Rat femoral defect callus and contralateral bone in diabetic and non-diabetic rats, 42 days after scaffold implantation (1 to 95 of 380)

Critical-sized femoral defects were filled with polycaprolactone scaffolds in leptin receptor–deficient (Lepr-/-) LundMetS rats, which develop obesity and type 2 diabetes, and in non-diabetic LundMetS rats. Six weeks after surgery, the regenerated tissue with scaffold and a section of the intact contralateral femur were taken from each animal. Proteins were extracted in acid-soluble and acid-insoluble steps and compared with isobaric tags. Diabetes is known to delay bone healing in patients.

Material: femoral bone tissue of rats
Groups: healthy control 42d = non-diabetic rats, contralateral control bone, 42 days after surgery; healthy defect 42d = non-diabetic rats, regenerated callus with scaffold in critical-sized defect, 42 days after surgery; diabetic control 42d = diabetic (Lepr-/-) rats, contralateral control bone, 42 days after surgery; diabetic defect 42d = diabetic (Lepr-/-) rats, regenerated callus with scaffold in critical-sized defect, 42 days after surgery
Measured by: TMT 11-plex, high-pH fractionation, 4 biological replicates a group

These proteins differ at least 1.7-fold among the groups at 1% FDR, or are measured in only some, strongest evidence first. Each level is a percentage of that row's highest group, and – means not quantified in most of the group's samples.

{"symbol": "Mt3", "accession": "P37361", "protein name": "Metallothionein-3", "healthy control 42d": 9, "healthy defect 42d": 54, "diabetic control 42d": 12, "diabetic defect 42d": 100}
{"symbol": "Np4", "accession": "Q62714", "protein name": "Defensin alpha 4", "healthy control 42d": 67, "healthy defect 42d": 18, "diabetic control 42d": 100, "diabetic defect 42d": 34}
{"symbol": "Defa", "accession": "Q62716", "protein name": "Neutrophil antibiotic peptide NP-1", "healthy control 42d": 73, "healthy defect 42d": 19, "diabetic control 42d": 100, "diabetic defect 42d": 38}
{"symbol": "Camp", "accession": "G3V8S9", "protein name": "Cathelicidin antimicrobial peptide", "healthy control 42d": 98, "healthy defect 42d": 29, "diabetic control 42d": 100, "diabetic defect 42d": 52}
{"symbol": "Serpina3l", "accession": "P05544", "protein name": "Serine protease inhibitor A3L", "healthy control 42d": 50, "healthy defect 42d": 100, "diabetic control 42d": 25, "diabetic defect 42d": 34}
{"symbol": "Mmrn1", "accession": "D4A3E0", "protein name": "Multimerin-1", "healthy control 42d": 86, "healthy defect 42d": 32, "diabetic control 42d": 100, "diabetic defect 42d": 35}
{"symbol": "Q9Z1F1", "accession": "Q9Z1F1", "protein name": "Neutrophil antibiotic peptide NP-3B", "healthy control 42d": 66, "healthy defect 42d": 20, "diabetic control 42d": 100, "diabetic defect 42d": 29}
{"symbol": "Prg2", "accession": "Q63189", "protein name": "Bone marrow proteoglycan", "healthy control 42d": 85, "healthy defect 42d": 29, "diabetic control 42d": 100, "diabetic defect 42d": 38}
{"symbol": "Csrp2", "accession": "Q62908", "protein name": "Cysteine and glycine-rich protein 2", "healthy control 42d": 29, "healthy defect 42d": 100, "diabetic control 42d": 35, "diabetic defect 42d": 84}
{"symbol": "Mmp3", "accession": "P03957", "protein name": "Stromelysin-1", "healthy control 42d": 29, "healthy defect 42d": 87, "diabetic control 42d": 27, "diabetic defect 42d": 100}
{"symbol": "Rbfox1", "accession": "A0A8I5XWK2", "protein name": "RNA binding protein fox-1 homolog", "healthy control 42d": 35, "healthy defect 42d": 100, "diabetic control 42d": 32, "diabetic defect 42d": 61}
{"symbol": "Ampd3", "accession": "O09178", "protein name": "AMP deaminase 3", "healthy control 42d": 91, "healthy defect 42d": 24, "diabetic control 42d": 100, "diabetic defect 42d": 48}
{"symbol": "Pf4", "accession": "P06765", "protein name": "Platelet factor 4", "healthy control 42d": 76, "healthy defect 42d": 28, "diabetic control 42d": 100, "diabetic defect 42d": 39}
{"symbol": "Hmbs", "accession": "P19356", "protein name": "Porphobilinogen deaminase", "healthy control 42d": 87, "healthy defect 42d": 38, "diabetic control 42d": 100, "diabetic defect 42d": 35}
{"symbol": "Ahsp", "accession": "F7F635", "protein name": "Alpha hemoglobin stabilizing protein", "healthy control 42d": 100, "healthy defect 42d": 31, "diabetic control 42d": 96, "diabetic defect 42d": 40}
{"symbol": "Gpnmb", "accession": "Q6P7C7", "protein name": "Transmembrane glycoprotein NMB", "healthy control 42d": 40, "healthy defect 42d": 100, "diabetic control 42d": 30, "diabetic defect 42d": 93}
{"symbol": "Col14a1", "accession": "A0A8I6AK67", "protein name": "Collagen alpha-1(XIV) chain", "healthy control 42d": 36, "healthy defect 42d": 82, "diabetic control 42d": 35, "diabetic defect 42d": 100}
{"symbol": "Itgb3", "accession": "Q8R2H2", "protein name": "Integrin beta-3", "healthy control 42d": 67, "healthy defect 42d": 35, "diabetic control 42d": 100, "diabetic defect 42d": 44}
{"symbol": "Lta4h", "accession": "P30349", "protein name": "Leukotriene A-4 hydrolase", "healthy control 42d": 91, "healthy defect 42d": 38, "diabetic control 42d": 100, "diabetic defect 42d": 41}
{"symbol": "Mgst1", "accession": "P08011", "protein name": "Microsomal glutathione S-transferase 1", "healthy control 42d": 87, "healthy defect 42d": 36, "diabetic control 42d": 100, "diabetic defect 42d": 60}
{"symbol": "Matn1", "accession": "Q5XI24", "protein name": "Matrilin-1", "healthy control 42d": 70, "healthy defect 42d": 38, "diabetic control 42d": 100, "diabetic defect 42d": 38}
{"symbol": "Epx", "accession": "D3ZSY4", "protein name": "Eosinophil peroxidase", "healthy control 42d": 78, "healthy defect 42d": 37, "diabetic control 42d": 100, "diabetic defect 42d": 37}
{"symbol": "Serpina3k", "accession": "P05545", "protein name": "Serine protease inhibitor A3K", "healthy control 42d": 60, "healthy defect 42d": 100, "diabetic control 42d": 36, "diabetic defect 42d": 46}
{"symbol": "Sod2", "accession": "P07895", "protein name": "Superoxide dismutase [Mn], mitochondrial", "healthy control 42d": 41, "healthy defect 42d": 88, "diabetic control 42d": 38, "diabetic defect 42d": 100}
{"symbol": "Ncapd2", "accession": "A0A0G2JWH3", "protein name": "Condensin complex subunit 1", "healthy control 42d": 86, "healthy defect 42d": 37, "diabetic control 42d": 100, "diabetic defect 42d": 44}
{"symbol": "S100a8", "accession": "P50115", "protein name": "Protein S100-A8", "healthy control 42d": 96, "healthy defect 42d": 29, "diabetic control 42d": 100, "diabetic defect 42d": 53}
{"symbol": "Tppp3", "accession": "Q5PPN5", "protein name": "Tubulin polymerization-promoting protein family member 3", "healthy control 42d": 29, "healthy defect 42d": 100, "diabetic control 42d": 26, "diabetic defect 42d": 61}
{"symbol": "Fbln2", "accession": "A0A8I6A720", "protein name": "Fibulin-2", "healthy control 42d": 38, "healthy defect 42d": 100, "diabetic control 42d": 37, "diabetic defect 42d": 85}
{"symbol": "Fgl2", "accession": "G3V7P2", "protein name": "Fibrinogen-like 2", "healthy control 42d": 85, "healthy defect 42d": 40, "diabetic control 42d": 100, "diabetic defect 42d": 51}
{"symbol": "Add2", "accession": "Q05764", "protein name": "Beta-adducin", "healthy control 42d": 100, "healthy defect 42d": 38, "diabetic control 42d": 97, "diabetic defect 42d": 46}
{"symbol": "Ccn3", "accession": "Q9QZQ5", "protein name": "CCN family member 3", "healthy control 42d": 32, "healthy defect 42d": 86, "diabetic control 42d": 33, "diabetic defect 42d": 100}
{"symbol": "Vim", "accession": "P31000", "protein name": "Vimentin", "healthy control 42d": 40, "healthy defect 42d": 100, "diabetic control 42d": 39, "diabetic defect 42d": 78}
{"symbol": "Arfgap3", "accession": "Q4KLN7", "protein name": "ADP-ribosylation factor GTPase-activating protein 3", "healthy control 42d": 38, "healthy defect 42d": 100, "diabetic control 42d": 38, "diabetic defect 42d": 84}
{"symbol": "Myl4", "accession": "P17209", "protein name": "Myosin light chain 4", "healthy control 42d": 42, "healthy defect 42d": 100, "diabetic control 42d": 41, "diabetic defect 42d": 61}
{"symbol": "Hspb2", "accession": "O35878", "protein name": "Heat shock protein beta-2", "healthy control 42d": 40, "healthy defect 42d": 100, "diabetic control 42d": 30, "diabetic defect 42d": 50}
{"symbol": "Ces1c", "accession": "P10959", "protein name": "Carboxylesterase 1C", "healthy control 42d": 71, "healthy defect 42d": 100, "diabetic control 42d": 40, "diabetic defect 42d": 53}
{"symbol": "Retnlg", "accession": "G3V686", "protein name": "Resistin-like gamma", "healthy control 42d": 100, "healthy defect 42d": 33, "diabetic control 42d": 77, "diabetic defect 42d": 51}
{"symbol": "Myl11", "accession": "P04466", "protein name": "Myosin regulatory light chain 11", "healthy control 42d": 33, "healthy defect 42d": 100, "diabetic control 42d": 18, "diabetic defect 42d": 33}
{"symbol": "Marcks", "accession": "P30009", "protein name": "Myristoylated alanine-rich C-kinase substrate", "healthy control 42d": 34, "healthy defect 42d": 87, "diabetic control 42d": 30, "diabetic defect 42d": 100}
{"symbol": "Hemgn", "accession": "Q6AZ54", "protein name": "Hemogen", "healthy control 42d": 83, "healthy defect 42d": 37, "diabetic control 42d": 100, "diabetic defect 42d": 45}
{"symbol": "Myoz1", "accession": "D4A7U8", "protein name": "Myozenin 1", "healthy control 42d": 32, "healthy defect 42d": 100, "diabetic control 42d": 24, "diabetic defect 42d": 34}
{"symbol": "Ppbp", "accession": "Q99ME0", "protein name": "", "healthy control 42d": 82, "healthy defect 42d": 31, "diabetic control 42d": 100, "diabetic defect 42d": 33}
{"symbol": "Rp1", "accession": "A0A8I6GLB3", "protein name": "Oxygen-regulated protein 1", "healthy control 42d": 73, "healthy defect 42d": 26, "diabetic control 42d": 100, "diabetic defect 42d": 35}
{"symbol": "Mcm6", "accession": "Q62724", "protein name": "DNA replication licensing factor MCM6", "healthy control 42d": 85, "healthy defect 42d": 38, "diabetic control 42d": 100, "diabetic defect 42d": 42}
{"symbol": "S100a10", "accession": "P05943", "protein name": "Protein S100-A10", "healthy control 42d": 33, "healthy defect 42d": 100, "diabetic control 42d": 40, "diabetic defect 42d": 84}
{"symbol": "Trip10", "accession": "P97531", "protein name": "Cdc42-interacting protein 4", "healthy control 42d": 43, "healthy defect 42d": 100, "diabetic control 42d": 35, "diabetic defect 42d": 86}
{"symbol": "Myoz2", "accession": "A0A0G2KAQ5", "protein name": "Myozenin 2", "healthy control 42d": 37, "healthy defect 42d": 100, "diabetic control 42d": 28, "diabetic defect 42d": 84}
{"symbol": "Tfrc", "accession": "Q99376", "protein name": "Transferrin receptor protein 1", "healthy control 42d": 76, "healthy defect 42d": 39, "diabetic control 42d": 100, "diabetic defect 42d": 46}
{"symbol": "Asns", "accession": "P49088", "protein name": "Asparagine synthetase [glutamine-hydrolyzing]", "healthy control 42d": 76, "healthy defect 42d": 40, "diabetic control 42d": 100, "diabetic defect 42d": 48}
{"symbol": "Ldlrap1", "accession": "D3ZAR1", "protein name": "Low density lipoprotein receptor adapter protein 1", "healthy control 42d": 71, "healthy defect 42d": 21, "diabetic control 42d": 100, "diabetic defect 42d": 34}
{"symbol": "Rrm2", "accession": "Q4KLN6", "protein name": "Ribonucleoside-diphosphate reductase subunit M2", "healthy control 42d": 75, "healthy defect 42d": 42, "diabetic control 42d": 100, "diabetic defect 42d": 39}
{"symbol": "Hspb8", "accession": "Q9EPX0", "protein name": "Heat shock protein beta-8", "healthy control 42d": 45, "healthy defect 42d": 100, "diabetic control 42d": 34, "diabetic defect 42d": 63}
{"symbol": "Dmbt1", "accession": "Q8CIZ5", "protein name": "Scavenger receptor cysteine-rich domain-containing protein DMBT1", "healthy control 42d": 38, "healthy defect 42d": 72, "diabetic control 42d": 38, "diabetic defect 42d": 100}
{"symbol": "Cbr3", "accession": "B2GV72", "protein name": "Carbonyl reductase [NADPH] 3", "healthy control 42d": 45, "healthy defect 42d": 100, "diabetic control 42d": 42, "diabetic defect 42d": 72}
{"symbol": "Lgals3", "accession": "P08699", "protein name": "Galectin-3", "healthy control 42d": 45, "healthy defect 42d": 100, "diabetic control 42d": 43, "diabetic defect 42d": 77}
{"symbol": "Rasgrp2", "accession": "P0C643", "protein name": "RAS guanyl-releasing protein 2", "healthy control 42d": 98, "healthy defect 42d": 39, "diabetic control 42d": 100, "diabetic defect 42d": 48}
{"symbol": "Ripor2/Ftl1", "accession": "Q7TP54", "protein name": "Rho family-interacting cell polarization regulator 2", "healthy control 42d": 51, "healthy defect 42d": 100, "diabetic control 42d": 38, "diabetic defect 42d": 89}
{"symbol": "Nucks1", "accession": "Q9EPJ0", "protein name": "Nuclear ubiquitous casein and cyclin-dependent kinase substrate 1", "healthy control 42d": 30, "healthy defect 42d": 72, "diabetic control 42d": 29, "diabetic defect 42d": 100}
{"symbol": "Kif4a", "accession": "E9PSJ3", "protein name": "Kinesin-like protein", "healthy control 42d": 100, "healthy defect 42d": 34, "diabetic control 42d": 99, "diabetic defect 42d": 45}
{"symbol": "Cd47", "accession": "P97829", "protein name": "Leukocyte surface antigen CD47", "healthy control 42d": 84, "healthy defect 42d": 42, "diabetic control 42d": 100, "diabetic defect 42d": 60}
{"symbol": "Des", "accession": "P48675", "protein name": "Desmin", "healthy control 42d": 39, "healthy defect 42d": 100, "diabetic control 42d": 30, "diabetic defect 42d": 56}
{"symbol": "Top2a", "accession": "P41516", "protein name": "DNA topoisomerase 2-alpha", "healthy control 42d": 90, "healthy defect 42d": 45, "diabetic control 42d": 100, "diabetic defect 42d": 51}
{"symbol": "Gsta4", "accession": "P14942", "protein name": "Glutathione S-transferase alpha-4", "healthy control 42d": 100, "healthy defect 42d": 36, "diabetic control 42d": 75, "diabetic defect 42d": 38}
{"symbol": "Lmna", "accession": "P48679", "protein name": "Prelamin-A/C", "healthy control 42d": 43, "healthy defect 42d": 100, "diabetic control 42d": 42, "diabetic defect 42d": 73}
{"symbol": "Capg", "accession": "Q6AYC4", "protein name": "Macrophage-capping protein", "healthy control 42d": 48, "healthy defect 42d": 100, "diabetic control 42d": 45, "diabetic defect 42d": 84}
{"symbol": "Mt2", "accession": "P04355", "protein name": "Metallothionein-2", "healthy control 42d": 23, "healthy defect 42d": 52, "diabetic control 42d": 35, "diabetic defect 42d": 100}
{"symbol": "Rpl3l", "accession": "D4A9G1", "protein name": "60S ribosomal protein L3-like", "healthy control 42d": 31, "healthy defect 42d": 100, "diabetic control 42d": 24, "diabetic defect 42d": 55}
{"symbol": "Hspb1", "accession": "P42930", "protein name": "Heat shock protein beta-1", "healthy control 42d": 37, "healthy defect 42d": 100, "diabetic control 42d": 31, "diabetic defect 42d": 60}
{"symbol": "Gp1bb", "accession": "Q9JJM7", "protein name": "Platelet glycoprotein Ib beta chain", "healthy control 42d": 88, "healthy defect 42d": 44, "diabetic control 42d": 100, "diabetic defect 42d": 54}
{"symbol": "Tubgcp2", "accession": "A0A8I6B530", "protein name": "Gamma-tubulin complex component", "healthy control 42d": 92, "healthy defect 42d": 44, "diabetic control 42d": 100, "diabetic defect 42d": 32}
{"symbol": "Prg4", "accession": "A0A8I6A1N7", "protein name": "Proteoglycan 4", "healthy control 42d": 33, "healthy defect 42d": 60, "diabetic control 42d": 34, "diabetic defect 42d": 100}
{"symbol": "Bin2", "accession": "Q68FR2", "protein name": "Bridging integrator 2", "healthy control 42d": 80, "healthy defect 42d": 43, "diabetic control 42d": 100, "diabetic defect 42d": 50}
{"symbol": "Pla2g2d", "accession": "F7F420", "protein name": "Phospholipase A2", "healthy control 42d": 25, "healthy defect 42d": 92, "diabetic control 42d": 28, "diabetic defect 42d": 100}
{"symbol": "Serpinb10", "accession": "G3V6B2", "protein name": "Serpin B10", "healthy control 42d": 96, "healthy defect 42d": 38, "diabetic control 42d": 100, "diabetic defect 42d": 53}
{"symbol": "Iffo1", "accession": "D3ZQI9", "protein name": "Intermediate filament family orphan 1", "healthy control 42d": 100, "healthy defect 42d": 34, "diabetic control 42d": 97, "diabetic defect 42d": 52}
{"symbol": "Pacsin3", "accession": "G3V9N7", "protein name": "Protein kinase C and casein kinase substrate in neurons 3", "healthy control 42d": 42, "healthy defect 42d": 100, "diabetic control 42d": 38, "diabetic defect 42d": 63}
{"symbol": "Mcpt10", "accession": "Q06606", "protein name": "Granzyme-like protein 2", "healthy control 42d": 96, "healthy defect 42d": 34, "diabetic control 42d": 100, "diabetic defect 42d": 52}
{"symbol": "Cavin1", "accession": "P85125", "protein name": "Caveolae-associated protein 1", "healthy control 42d": 45, "healthy defect 42d": 100, "diabetic control 42d": 37, "diabetic defect 42d": 74}
{"symbol": "Fcn2", "accession": "P57756", "protein name": "Ficolin-2", "healthy control 42d": 100, "healthy defect 42d": 47, "diabetic control 42d": 100, "diabetic defect 42d": 50}
{"symbol": "Itih3", "accession": "Q63416", "protein name": "Inter-alpha-trypsin inhibitor heavy chain H3", "healthy control 42d": 44, "healthy defect 42d": 69, "diabetic control 42d": 49, "diabetic defect 42d": 100}
{"symbol": "Ak3", "accession": "P29411", "protein name": "GTP:AMP phosphotransferase AK3, mitochondrial", "healthy control 42d": 46, "healthy defect 42d": 100, "diabetic control 42d": 41, "diabetic defect 42d": 71}
{"symbol": "Itga2b", "accession": "A0A8I6GGN2", "protein name": "Integrin alpha-IIb", "healthy control 42d": 79, "healthy defect 42d": 43, "diabetic control 42d": 100, "diabetic defect 42d": 46}
{"symbol": "Anxa5", "accession": "P14668", "protein name": "Annexin A5", "healthy control 42d": 42, "healthy defect 42d": 94, "diabetic control 42d": 43, "diabetic defect 42d": 100}
{"symbol": "Ceacam1", "accession": "P16573", "protein name": "Cell adhesion molecule CEACAM1", "healthy control 42d": 93, "healthy defect 42d": 38, "diabetic control 42d": 100, "diabetic defect 42d": 67}
{"symbol": "S100a9", "accession": "P50116", "protein name": "Protein S100-A9", "healthy control 42d": 100, "healthy defect 42d": 29, "diabetic control 42d": 98, "diabetic defect 42d": 55}
{"symbol": "Hbe2", "accession": "O88753", "protein name": "Epsilon 2 globin", "healthy control 42d": 100, "healthy defect 42d": 56, "diabetic control 42d": 46, "diabetic defect 42d": 38}
{"symbol": "Ostm1", "accession": "Q4QQU9", "protein name": "Osteoclastogenesis associated transmembrane protein 1", "healthy control 42d": 30, "healthy defect 42d": 57, "diabetic control 42d": 31, "diabetic defect 42d": 100}
{"symbol": "Mpo", "accession": "A0A0G2K1A2", "protein name": "Myeloperoxidase", "healthy control 42d": 95, "healthy defect 42d": 41, "diabetic control 42d": 100, "diabetic defect 42d": 51}
{"symbol": "Lgals1", "accession": "P11762", "protein name": "Galectin-1", "healthy control 42d": 40, "healthy defect 42d": 100, "diabetic control 42d": 43, "diabetic defect 42d": 89}
{"symbol": "Csrp3", "accession": "P50463", "protein name": "Cysteine and glycine-rich protein 3", "healthy control 42d": 34, "healthy defect 42d": 100, "diabetic control 42d": 28, "diabetic defect 42d": 67}
{"symbol": "Synpo2", "accession": "D4A702", "protein name": "Synaptopodin-2", "healthy control 42d": 37, "healthy defect 42d": 100, "diabetic control 42d": 28, "diabetic defect 42d": 47}
{"symbol": "C1h19orf33", "accession": "D3ZE02", "protein name": "Similar to human chromosome 19 open reading frame 33", "healthy control 42d": 33, "healthy defect 42d": 71, "diabetic control 42d": 38, "diabetic defect 42d": 100}
{"symbol": "Ube2c", "accession": "D3ZUW6", "protein name": "Ubiquitin-conjugating enzyme E2 C", "healthy control 42d": 91, "healthy defect 42d": 39, "diabetic control 42d": 100, "diabetic defect 42d": 41}
{"symbol": "Tagln", "accession": "P31232", "protein name": "Transgelin", "healthy control 42d": 57, "healthy defect 42d": 100, "diabetic control 42d": 44, "diabetic defect 42d": 80}
{"symbol": "Alox15", "accession": "Q02759", "protein name": "Polyunsaturated fatty acid lipoxygenase ALOX15", "healthy control 42d": 89, "healthy defect 42d": 43, "diabetic control 42d": 100, "diabetic defect 42d": 46}

Neutrophil proteins (Camp, defensins, S100a8), erythroid proteins (Ahsp, Hmbs) and platelet proteins (Pf4, Itgb3, Gp1bb) are highest in the intact contralateral bone, which still contains its marrow. Repair-associated proteins such as Gpnmb, Mmp3, Col14a1 and Fbln2 are highest in the defect tissue.